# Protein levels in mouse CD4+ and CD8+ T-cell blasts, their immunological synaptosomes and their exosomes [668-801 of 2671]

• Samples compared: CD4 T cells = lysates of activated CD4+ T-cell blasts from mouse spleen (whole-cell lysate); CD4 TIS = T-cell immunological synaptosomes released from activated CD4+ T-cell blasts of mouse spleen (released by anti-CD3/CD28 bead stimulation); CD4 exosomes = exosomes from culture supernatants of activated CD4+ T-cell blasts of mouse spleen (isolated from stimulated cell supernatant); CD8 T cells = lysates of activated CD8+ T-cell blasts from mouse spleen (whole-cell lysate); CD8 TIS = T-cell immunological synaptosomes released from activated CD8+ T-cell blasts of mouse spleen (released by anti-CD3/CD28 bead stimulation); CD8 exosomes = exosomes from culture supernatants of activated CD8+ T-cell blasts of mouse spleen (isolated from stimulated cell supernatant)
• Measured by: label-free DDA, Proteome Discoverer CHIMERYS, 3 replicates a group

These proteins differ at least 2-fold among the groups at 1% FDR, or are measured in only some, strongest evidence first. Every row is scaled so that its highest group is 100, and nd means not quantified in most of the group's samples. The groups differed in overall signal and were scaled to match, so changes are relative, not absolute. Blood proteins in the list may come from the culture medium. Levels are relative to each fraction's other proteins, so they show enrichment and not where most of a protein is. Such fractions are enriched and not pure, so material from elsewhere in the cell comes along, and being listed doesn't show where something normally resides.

• Gclc: CD4 T cells = 54, CD4 TIS = 36, CD4 exosomes = 1, CD8 T cells = 89, CD8 TIS = 3, CD8 exosomes = 100
• Sla2: CD4 T cells = 8, CD4 TIS = 41, CD4 exosomes = 97, CD8 T cells = 7, CD8 TIS = 55, CD8 exosomes = 100
• Arpc1b: CD4 T cells = 9, CD4 TIS = 93, CD4 exosomes = 48, CD8 T cells = 10, CD8 TIS = 100, CD8 exosomes = 31
• Trap1: CD4 T cells = 100, CD4 TIS = 8, CD4 exosomes = 12, CD8 T cells = 93, CD8 TIS = 22, CD8 exosomes = 22
• Msmo1: CD4 T cells = 100, CD4 TIS = 18, CD4 exosomes = 2, CD8 T cells = 37, CD8 TIS = 22, CD8 exosomes = 24
• Tubg1: CD4 T cells = 63, CD4 TIS = 13, CD4 exosomes = 2, CD8 T cells = 59, CD8 TIS = 3, CD8 exosomes = 100
• Dip2a: CD4 T cells = 4, CD4 TIS = 65, CD4 exosomes = 21, CD8 T cells = 3, CD8 TIS = 100, CD8 exosomes = 15
• Fbln1: CD4 T cells = nd, CD4 TIS = 20, CD4 exosomes = 48, CD8 T cells = nd, CD8 TIS = 6, CD8 exosomes = 100
• Xpo5: CD4 T cells = 76, CD4 TIS = 29, CD4 exosomes = 3, CD8 T cells = 88, CD8 TIS = 16, CD8 exosomes = 100
• Tprn: CD4 T cells = 7, CD4 TIS = 39, CD4 exosomes = 100, CD8 T cells = 5, CD8 TIS = 57, CD8 exosomes = 21
• Abcf2: CD4 T cells = 47, CD4 TIS = 29, CD4 exosomes = 3, CD8 T cells = 58, CD8 TIS = 100, CD8 exosomes = 34
• Evi2b: CD4 T cells = 2, CD4 TIS = 100, CD4 exosomes = 5, CD8 T cells = 2, CD8 TIS = 8, CD8 exosomes = 53
• Pcid2: CD4 T cells = 90, CD4 TIS = 18, CD4 exosomes = <1, CD8 T cells = 100, CD8 TIS = 33, CD8 exosomes = 14
• Abr: CD4 T cells = 6, CD4 TIS = 76, CD4 exosomes = 81, CD8 T cells = 6, CD8 TIS = 100, CD8 exosomes = 12
• Timm23: CD4 T cells = 100, CD4 TIS = nd, CD4 exosomes = 5, CD8 T cells = 100, CD8 TIS = 6, CD8 exosomes = nd
• Smc1a: CD4 T cells = 100, CD4 TIS = 9, CD4 exosomes = 32, CD8 T cells = 76, CD8 TIS = 9, CD8 exosomes = 17
• Naca: CD4 T cells = 91, CD4 TIS = 13, CD4 exosomes = 3, CD8 T cells = 100, CD8 TIS = 1, CD8 exosomes = 43
• Usp7: CD4 T cells = 100, CD4 TIS = 27, CD4 exosomes = 29, CD8 T cells = 70, CD8 TIS = 61, CD8 exosomes = 5
• Pdlim1: CD4 T cells = 47, CD4 TIS = 100, CD4 exosomes = 3, CD8 T cells = 40, CD8 TIS = 9, CD8 exosomes = 2
• St14: CD4 T cells = 6, CD4 TIS = 60, CD4 exosomes = 60, CD8 T cells = 3, CD8 TIS = 100, CD8 exosomes = 73
• Sema7a: CD4 T cells = 3, CD4 TIS = 16, CD4 exosomes = 100, CD8 T cells = 3, CD8 TIS = 3, CD8 exosomes = 6
• Fam3c: CD4 T cells = 11, CD4 TIS = 17, CD4 exosomes = 100, CD8 T cells = 6, CD8 TIS = 67, CD8 exosomes = 59
• Acaa2: CD4 T cells = 100, CD4 TIS = 16, CD4 exosomes = nd, CD8 T cells = 58, CD8 TIS = nd, CD8 exosomes = 4
• Lag3: CD4 T cells = 9, CD4 TIS = 20, CD4 exosomes = 48, CD8 T cells = 10, CD8 TIS = 41, CD8 exosomes = 100
• Cul4b: CD4 T cells = 100, CD4 TIS = 15, CD4 exosomes = 2, CD8 T cells = 86, CD8 TIS = 3, CD8 exosomes = 74
• Cd47: CD4 T cells = 5, CD4 TIS = 82, CD4 exosomes = 61, CD8 T cells = 5, CD8 TIS = 56, CD8 exosomes = 100
• Grwd1: CD4 T cells = 83, CD4 TIS = 10, CD4 exosomes = nd, CD8 T cells = 100, CD8 TIS = 3, CD8 exosomes = 48
• Dock2: CD4 T cells = 15, CD4 TIS = 100, CD4 exosomes = 25, CD8 T cells = 12, CD8 TIS = 85, CD8 exosomes = 19
• Nasp: CD4 T cells = 100, CD4 TIS = 9, CD4 exosomes = 53, CD8 T cells = 86, CD8 TIS = 29, CD8 exosomes = 16
• Prkcq: CD4 T cells = 9, CD4 TIS = 96, CD4 exosomes = 31, CD8 T cells = 8, CD8 TIS = 100, CD8 exosomes = 16
• Psmg3: CD4 T cells = 50, CD4 TIS = nd, CD4 exosomes = nd, CD8 T cells = 100, CD8 TIS = 2, CD8 exosomes = 35
• Ythdf2: CD4 T cells = 86, CD4 TIS = 14, CD4 exosomes = 5, CD8 T cells = 100, CD8 TIS = 3, CD8 exosomes = 45
• Gbp5: CD4 T cells = 5, CD4 TIS = 32, CD4 exosomes = 100, CD8 T cells = 13, CD8 TIS = 60, CD8 exosomes = 90
• Arpc4: CD4 T cells = 11, CD4 TIS = 100, CD4 exosomes = 15, CD8 T cells = 12, CD8 TIS = 42, CD8 exosomes = 39
• Itsn2: CD4 T cells = 6, CD4 TIS = 42, CD4 exosomes = 100, CD8 T cells = 6, CD8 TIS = 66, CD8 exosomes = 5
• Mpnd: CD4 T cells = nd, CD4 TIS = nd, CD4 exosomes = nd, CD8 T cells = 86, CD8 TIS = 3, CD8 exosomes = 100
• Lonp1: CD4 T cells = 95, CD4 TIS = 1, CD4 exosomes = 20, CD8 T cells = 100, CD8 TIS = 9, CD8 exosomes = 3
• Pc: CD4 T cells = 100, CD4 TIS = 12, CD4 exosomes = 10, CD8 T cells = 27, CD8 TIS = 10, CD8 exosomes = 3
• Ykt6: CD4 T cells = 10, CD4 TIS = 43, CD4 exosomes = 98, CD8 T cells = 16, CD8 TIS = <1, CD8 exosomes = 100
• Coro1a: CD4 T cells = 13, CD4 TIS = 89, CD4 exosomes = 39, CD8 T cells = 11, CD8 TIS = 100, CD8 exosomes = 18
• Ndufa8: CD4 T cells = 37, CD4 TIS = 22, CD4 exosomes = 100, CD8 T cells = 28, CD8 TIS = 85, CD8 exosomes = 3
• Ube2c: CD4 T cells = 57, CD4 TIS = 78, CD4 exosomes = 29, CD8 T cells = 56, CD8 TIS = 100, CD8 exosomes = 6
• Eif3d: CD4 T cells = 81, CD4 TIS = 7, CD4 exosomes = 17, CD8 T cells = 100, CD8 TIS = 23, CD8 exosomes = 46
• Ptprcap: CD4 T cells = 3, CD4 TIS = 100, CD4 exosomes = 55, CD8 T cells = 3, CD8 TIS = 71, CD8 exosomes = 44
• Nucb1: CD4 T cells = 23, CD4 TIS = 4, CD4 exosomes = 100, CD8 T cells = 19, CD8 TIS = 25, CD8 exosomes = 12
• Exoc3: CD4 T cells = 5, CD4 TIS = 90, CD4 exosomes = 74, CD8 T cells = 10, CD8 TIS = 100, CD8 exosomes = 93
• Cpne1: CD4 T cells = 10, CD4 TIS = 25, CD4 exosomes = 71, CD8 T cells = 9, CD8 TIS = 26, CD8 exosomes = 100
• Selenbp1: CD4 T cells = 3, CD4 TIS = 5, CD4 exosomes = 100, CD8 T cells = 4, CD8 TIS = 41, CD8 exosomes = nd
• Susd3: CD4 T cells = 2, CD4 TIS = 3, CD4 exosomes = nd, CD8 T cells = 3, CD8 TIS = 1, CD8 exosomes = 100
• Armc8: CD4 T cells = 6, CD4 TIS = 26, CD4 exosomes = 100, CD8 T cells = 4, CD8 TIS = 78, CD8 exosomes = 10
• Fam162a: CD4 T cells = 85, CD4 TIS = 17, CD4 exosomes = 4, CD8 T cells = 100, CD8 TIS = 4, CD8 exosomes = 5
• Cycs: CD4 T cells = 100, CD4 TIS = 11, CD4 exosomes = 3, CD8 T cells = 74, CD8 TIS = nd, CD8 exosomes = 25
• Got2: CD4 T cells = 100, CD4 TIS = 15, CD4 exosomes = 30, CD8 T cells = 95, CD8 TIS = 30, CD8 exosomes = 29
• Brix1: CD4 T cells = 98, CD4 TIS = 41, CD4 exosomes = 75, CD8 T cells = 100, CD8 TIS = 4, CD8 exosomes = 67
• Sarnp: CD4 T cells = 100, CD4 TIS = 5, CD4 exosomes = nd, CD8 T cells = 80, CD8 TIS = nd, CD8 exosomes = nd
• Sp110: CD4 T cells = 100, CD4 TIS = nd, CD4 exosomes = 9, CD8 T cells = 96, CD8 TIS = 11, CD8 exosomes = 2
• Lims1: CD4 T cells = 9, CD4 TIS = 100, CD4 exosomes = 44, CD8 T cells = 12, CD8 TIS = 79, CD8 exosomes = 11
• Tmc8: CD4 T cells = 4, CD4 TIS = 100, CD4 exosomes = 95, CD8 T cells = 5, CD8 TIS = 90, CD8 exosomes = 39
• Jak3: CD4 T cells = 6, CD4 TIS = 100, CD4 exosomes = 32, CD8 T cells = 9, CD8 TIS = 38, CD8 exosomes = 34
• Clta: CD4 T cells = 2, CD4 TIS = 6, CD4 exosomes = 100, CD8 T cells = 2, CD8 TIS = 60, CD8 exosomes = 15
• Dhx30: CD4 T cells = 7, CD4 TIS = 67, CD4 exosomes = 81, CD8 T cells = 7, CD8 TIS = 34, CD8 exosomes = 100
• Me2: CD4 T cells = 100, CD4 TIS = 8, CD4 exosomes = 5, CD8 T cells = 85, CD8 TIS = 41, CD8 exosomes = 9
• Rps7: CD4 T cells = 4, CD4 TIS = 8, CD4 exosomes = 100, CD8 T cells = 4, CD8 TIS = 18, CD8 exosomes = 26
• Bcs1l: CD4 T cells = 4, CD4 TIS = 13, CD4 exosomes = 92, CD8 T cells = 3, CD8 TIS = 100, CD8 exosomes = 4
• Vta1: CD4 T cells = 6, CD4 TIS = 72, CD4 exosomes = 63, CD8 T cells = 9, CD8 TIS = 50, CD8 exosomes = 100
• Stk38: CD4 T cells = 14, CD4 TIS = 100, CD4 exosomes = 55, CD8 T cells = 12, CD8 TIS = 77, CD8 exosomes = 32
• Arl1: CD4 T cells = 38, CD4 TIS = 26, CD4 exosomes = 4, CD8 T cells = 45, CD8 TIS = 4, CD8 exosomes = 100
• Tufm: CD4 T cells = 95, CD4 TIS = 18, CD4 exosomes = 16, CD8 T cells = 100, CD8 TIS = 48, CD8 exosomes = 5
• Hadha: CD4 T cells = 100, CD4 TIS = 8, CD4 exosomes = 42, CD8 T cells = 88, CD8 TIS = 9, CD8 exosomes = 8
• Nedd4l: CD4 T cells = 4, CD4 TIS = 21, CD4 exosomes = 100, CD8 T cells = 6, CD8 TIS = 35, CD8 exosomes = 30
• Ctnnbl1: CD4 T cells = 100, CD4 TIS = 4, CD4 exosomes = 9, CD8 T cells = 80, CD8 TIS = 9, CD8 exosomes = 15
• Ncbp1: CD4 T cells = 100, CD4 TIS = 1, CD4 exosomes = nd, CD8 T cells = 97, CD8 TIS = 3, CD8 exosomes = 19
• Dgka: CD4 T cells = 23, CD4 TIS = 55, CD4 exosomes = 100, CD8 T cells = 8, CD8 TIS = 16, CD8 exosomes = 4
• Lamp1: CD4 T cells = 8, CD4 TIS = 58, CD4 exosomes = 90, CD8 T cells = 7, CD8 TIS = 100, CD8 exosomes = 16
• Apbb1ip: CD4 T cells = 9, CD4 TIS = 35, CD4 exosomes = 22, CD8 T cells = 8, CD8 TIS = 100, CD8 exosomes = 9
• Hnrnpm: CD4 T cells = 100, CD4 TIS = 10, CD4 exosomes = 77, CD8 T cells = 85, CD8 TIS = 72, CD8 exosomes = 25
• Ilk: CD4 T cells = 10, CD4 TIS = 77, CD4 exosomes = 47, CD8 T cells = 11, CD8 TIS = 100, CD8 exosomes = 14
• Arhgap45: CD4 T cells = 25, CD4 TIS = 100, CD4 exosomes = 33, CD8 T cells = 15, CD8 TIS = 77, CD8 exosomes = 9
• Glipr1: CD4 T cells = 3, CD4 TIS = 39, CD4 exosomes = 100, CD8 T cells = 2, CD8 TIS = 75, CD8 exosomes = 64
• Srpk1: CD4 T cells = 100, CD4 TIS = 10, CD4 exosomes = 7, CD8 T cells = 86, CD8 TIS = 10, CD8 exosomes = 32
• Cotl1: CD4 T cells = 10, CD4 TIS = 72, CD4 exosomes = 55, CD8 T cells = 10, CD8 TIS = 100, CD8 exosomes = 15
• Fau: CD4 T cells = 93, CD4 TIS = 10, CD4 exosomes = 3, CD8 T cells = 100, CD8 TIS = 2, CD8 exosomes = 51
• Morf4l1: CD4 T cells = 100, CD4 TIS = nd, CD4 exosomes = nd, CD8 T cells = 97, CD8 TIS = 1, CD8 exosomes = nd
• Pole: CD4 T cells = 100, CD4 TIS = nd, CD4 exosomes = 2, CD8 T cells = 94, CD8 TIS = nd, CD8 exosomes = nd
• Kif23: CD4 T cells = 49, CD4 TIS = 31, CD4 exosomes = 100, CD8 T cells = 38, CD8 TIS = 62, CD8 exosomes = 8
• Aldh18a1: CD4 T cells = 95, CD4 TIS = 15, CD4 exosomes = 11, CD8 T cells = 100, CD8 TIS = 20, CD8 exosomes = 6
• Polr2c: CD4 T cells = 100, CD4 TIS = 3, CD4 exosomes = 27, CD8 T cells = 69, CD8 TIS = 29, CD8 exosomes = 59
• Dgkd: CD4 T cells = 4, CD4 TIS = 100, CD4 exosomes = nd, CD8 T cells = 4, CD8 TIS = 33, CD8 exosomes = nd
• Cd81: CD4 T cells = 5, CD4 TIS = 17, CD4 exosomes = 100, CD8 T cells = 3, CD8 TIS = nd, CD8 exosomes = 16
• Traf1: CD4 T cells = 10, CD4 TIS = 56, CD4 exosomes = 100, CD8 T cells = 18, CD8 TIS = 82, CD8 exosomes = 20
• Xpr1: CD4 T cells = 1, CD4 TIS = nd, CD4 exosomes = 100, CD8 T cells = 1, CD8 TIS = 5, CD8 exosomes = 5
• Lrrc57: CD4 T cells = 8, CD4 TIS = 94, CD4 exosomes = 66, CD8 T cells = 6, CD8 TIS = 88, CD8 exosomes = 100
• Sucla2: CD4 T cells = 100, CD4 TIS = 6, CD4 exosomes = nd, CD8 T cells = 68, CD8 TIS = 13, CD8 exosomes = 14
• Get4: CD4 T cells = 83, CD4 TIS = 25, CD4 exosomes = 6, CD8 T cells = 100, CD8 TIS = 5, CD8 exosomes = 60
• Bop1: CD4 T cells = 84, CD4 TIS = 3, CD4 exosomes = 5, CD8 T cells = 100, CD8 TIS = 5, CD8 exosomes = 38
• Arsb: CD4 T cells = 4, CD4 TIS = nd, CD4 exosomes = 72, CD8 T cells = 17, CD8 TIS = 100, CD8 exosomes = 18
• Usp3: CD4 T cells = 100, CD4 TIS = 14, CD4 exosomes = nd, CD8 T cells = 81, CD8 TIS = 1, CD8 exosomes = 38
• Gsk3b: CD4 T cells = 5, CD4 TIS = 20, CD4 exosomes = 61, CD8 T cells = 5, CD8 TIS = 100, CD8 exosomes = 13
• Plcg2: CD4 T cells = 5, CD4 TIS = 13, CD4 exosomes = 100, CD8 T cells = 5, CD8 TIS = 42, CD8 exosomes = 34
• Plekhb2: CD4 T cells = nd, CD4 TIS = 3, CD4 exosomes = 100, CD8 T cells = nd, CD8 TIS = 6, CD8 exosomes = 20
• Ppp2r5a: CD4 T cells = 8, CD4 TIS = 100, CD4 exosomes = 18, CD8 T cells = 6, CD8 TIS = 31, CD8 exosomes = 10
• Matr3: CD4 T cells = 100, CD4 TIS = 3, CD4 exosomes = 30, CD8 T cells = 85, CD8 TIS = 21, CD8 exosomes = 10
• Shoc2: CD4 T cells = 12, CD4 TIS = 100, CD4 exosomes = 25, CD8 T cells = 9, CD8 TIS = 72, CD8 exosomes = 11
• Hsd17b4: CD4 T cells = 18, CD4 TIS = 30, CD4 exosomes = 96, CD8 T cells = 12, CD8 TIS = 100, CD8 exosomes = 4
• Eftud2: CD4 T cells = 100, CD4 TIS = 11, CD4 exosomes = 14, CD8 T cells = 92, CD8 TIS = 24, CD8 exosomes = 67
• Dnm1l: CD4 T cells = 100, CD4 TIS = 11, CD4 exosomes = 2, CD8 T cells = 80, CD8 TIS = 5, CD8 exosomes = 19
• Map4: CD4 T cells = 75, CD4 TIS = 25, CD4 exosomes = 4, CD8 T cells = 70, CD8 TIS = 24, CD8 exosomes = 100
• Gmfg: CD4 T cells = 15, CD4 TIS = 100, CD4 exosomes = 18, CD8 T cells = 11, CD8 TIS = 49, CD8 exosomes = 17
• Ptgfrn: CD4 T cells = nd, CD4 TIS = 23, CD4 exosomes = 100, CD8 T cells = 2, CD8 TIS = 11, CD8 exosomes = 17
• Srp68: CD4 T cells = 92, CD4 TIS = 8, CD4 exosomes = 29, CD8 T cells = 100, CD8 TIS = 82, CD8 exosomes = 58
• Pdhb: CD4 T cells = 100, CD4 TIS = 11, CD4 exosomes = 6, CD8 T cells = 90, CD8 TIS = 3, CD8 exosomes = 10
• Cul4a: CD4 T cells = 68, CD4 TIS = nd, CD4 exosomes = nd, CD8 T cells = 75, CD8 TIS = 3, CD8 exosomes = 100
• Tnip1: CD4 T cells = 4, CD4 TIS = 61, CD4 exosomes = 100, CD8 T cells = 5, CD8 TIS = 47, CD8 exosomes = 88
• Pitrm1: CD4 T cells = 37, CD4 TIS = 5, CD4 exosomes = 100, CD8 T cells = 31, CD8 TIS = 3, CD8 exosomes = 5
• Gfm1: CD4 T cells = 91, CD4 TIS = 55, CD4 exosomes = 2, CD8 T cells = 100, CD8 TIS = 3, CD8 exosomes = 57
• Daam1: CD4 T cells = 7, CD4 TIS = 100, CD4 exosomes = 17, CD8 T cells = 5, CD8 TIS = 27, CD8 exosomes = 16
• Fnbp4: CD4 T cells = 100, CD4 TIS = nd, CD4 exosomes = 7, CD8 T cells = 85, CD8 TIS = 6, CD8 exosomes = nd
• Mitd1: CD4 T cells = 8, CD4 TIS = 69, CD4 exosomes = 100, CD8 T cells = 4, CD8 TIS = 61, CD8 exosomes = 46
• Stambpl1: CD4 T cells = 6, CD4 TIS = 7, CD4 exosomes = 22, CD8 T cells = 6, CD8 TIS = 7, CD8 exosomes = 100
• Ilf2: CD4 T cells = 100, CD4 TIS = 10, CD4 exosomes = nd, CD8 T cells = 92, CD8 TIS = nd, CD8 exosomes = 49
• Clic5: CD4 T cells = 100, CD4 TIS = nd, CD4 exosomes = <1, CD8 T cells = nd, CD8 TIS = <1, CD8 exosomes = nd
• Elmo1: CD4 T cells = 11, CD4 TIS = 70, CD4 exosomes = 36, CD8 T cells = 10, CD8 TIS = 100, CD8 exosomes = 16
• Mre11: CD4 T cells = 100, CD4 TIS = nd, CD4 exosomes = 1, CD8 T cells = 96, CD8 TIS = 9, CD8 exosomes = 16
• Hnrnpul1: CD4 T cells = 100, CD4 TIS = 8, CD4 exosomes = 29, CD8 T cells = 83, CD8 TIS = 28, CD8 exosomes = 30
• Rab1b: CD4 T cells = 8, CD4 TIS = 21, CD4 exosomes = 100, CD8 T cells = 6, CD8 TIS = 23, CD8 exosomes = 19
• Timm44: CD4 T cells = 69, CD4 TIS = nd, CD4 exosomes = 4, CD8 T cells = 100, CD8 TIS = 6, CD8 exosomes = 40
• Gpr171: CD4 T cells = 2, CD4 TIS = 46, CD4 exosomes = 100, CD8 T cells = nd, CD8 TIS = 38, CD8 exosomes = 33
• Gimap1: CD4 T cells = 10, CD4 TIS = 18, CD4 exosomes = 90, CD8 T cells = 9, CD8 TIS = 100, CD8 exosomes = 4
• Cpne2: CD4 T cells = 5, CD4 TIS = 100, CD4 exosomes = 47, CD8 T cells = nd, CD8 TIS = 15, CD8 exosomes = 83
• Naa20: CD4 T cells = 24, CD4 TIS = 47, CD4 exosomes = nd, CD8 T cells = 14, CD8 TIS = 2, CD8 exosomes = 100
• Gmppb: CD4 T cells = 66, CD4 TIS = 14, CD4 exosomes = 6, CD8 T cells = 83, CD8 TIS = 5, CD8 exosomes = 100
• Pdcd6: CD4 T cells = 8, CD4 TIS = 28, CD4 exosomes = 51, CD8 T cells = 9, CD8 TIS = 35, CD8 exosomes = 100
• Sun2: CD4 T cells = 100, CD4 TIS = 7, CD4 exosomes = 7, CD8 T cells = 73, CD8 TIS = 6, CD8 exosomes = nd
• Lgals3: CD4 T cells = 8, CD4 TIS = 6, CD4 exosomes = 4, CD8 T cells = 39, CD8 TIS = 4, CD8 exosomes = 100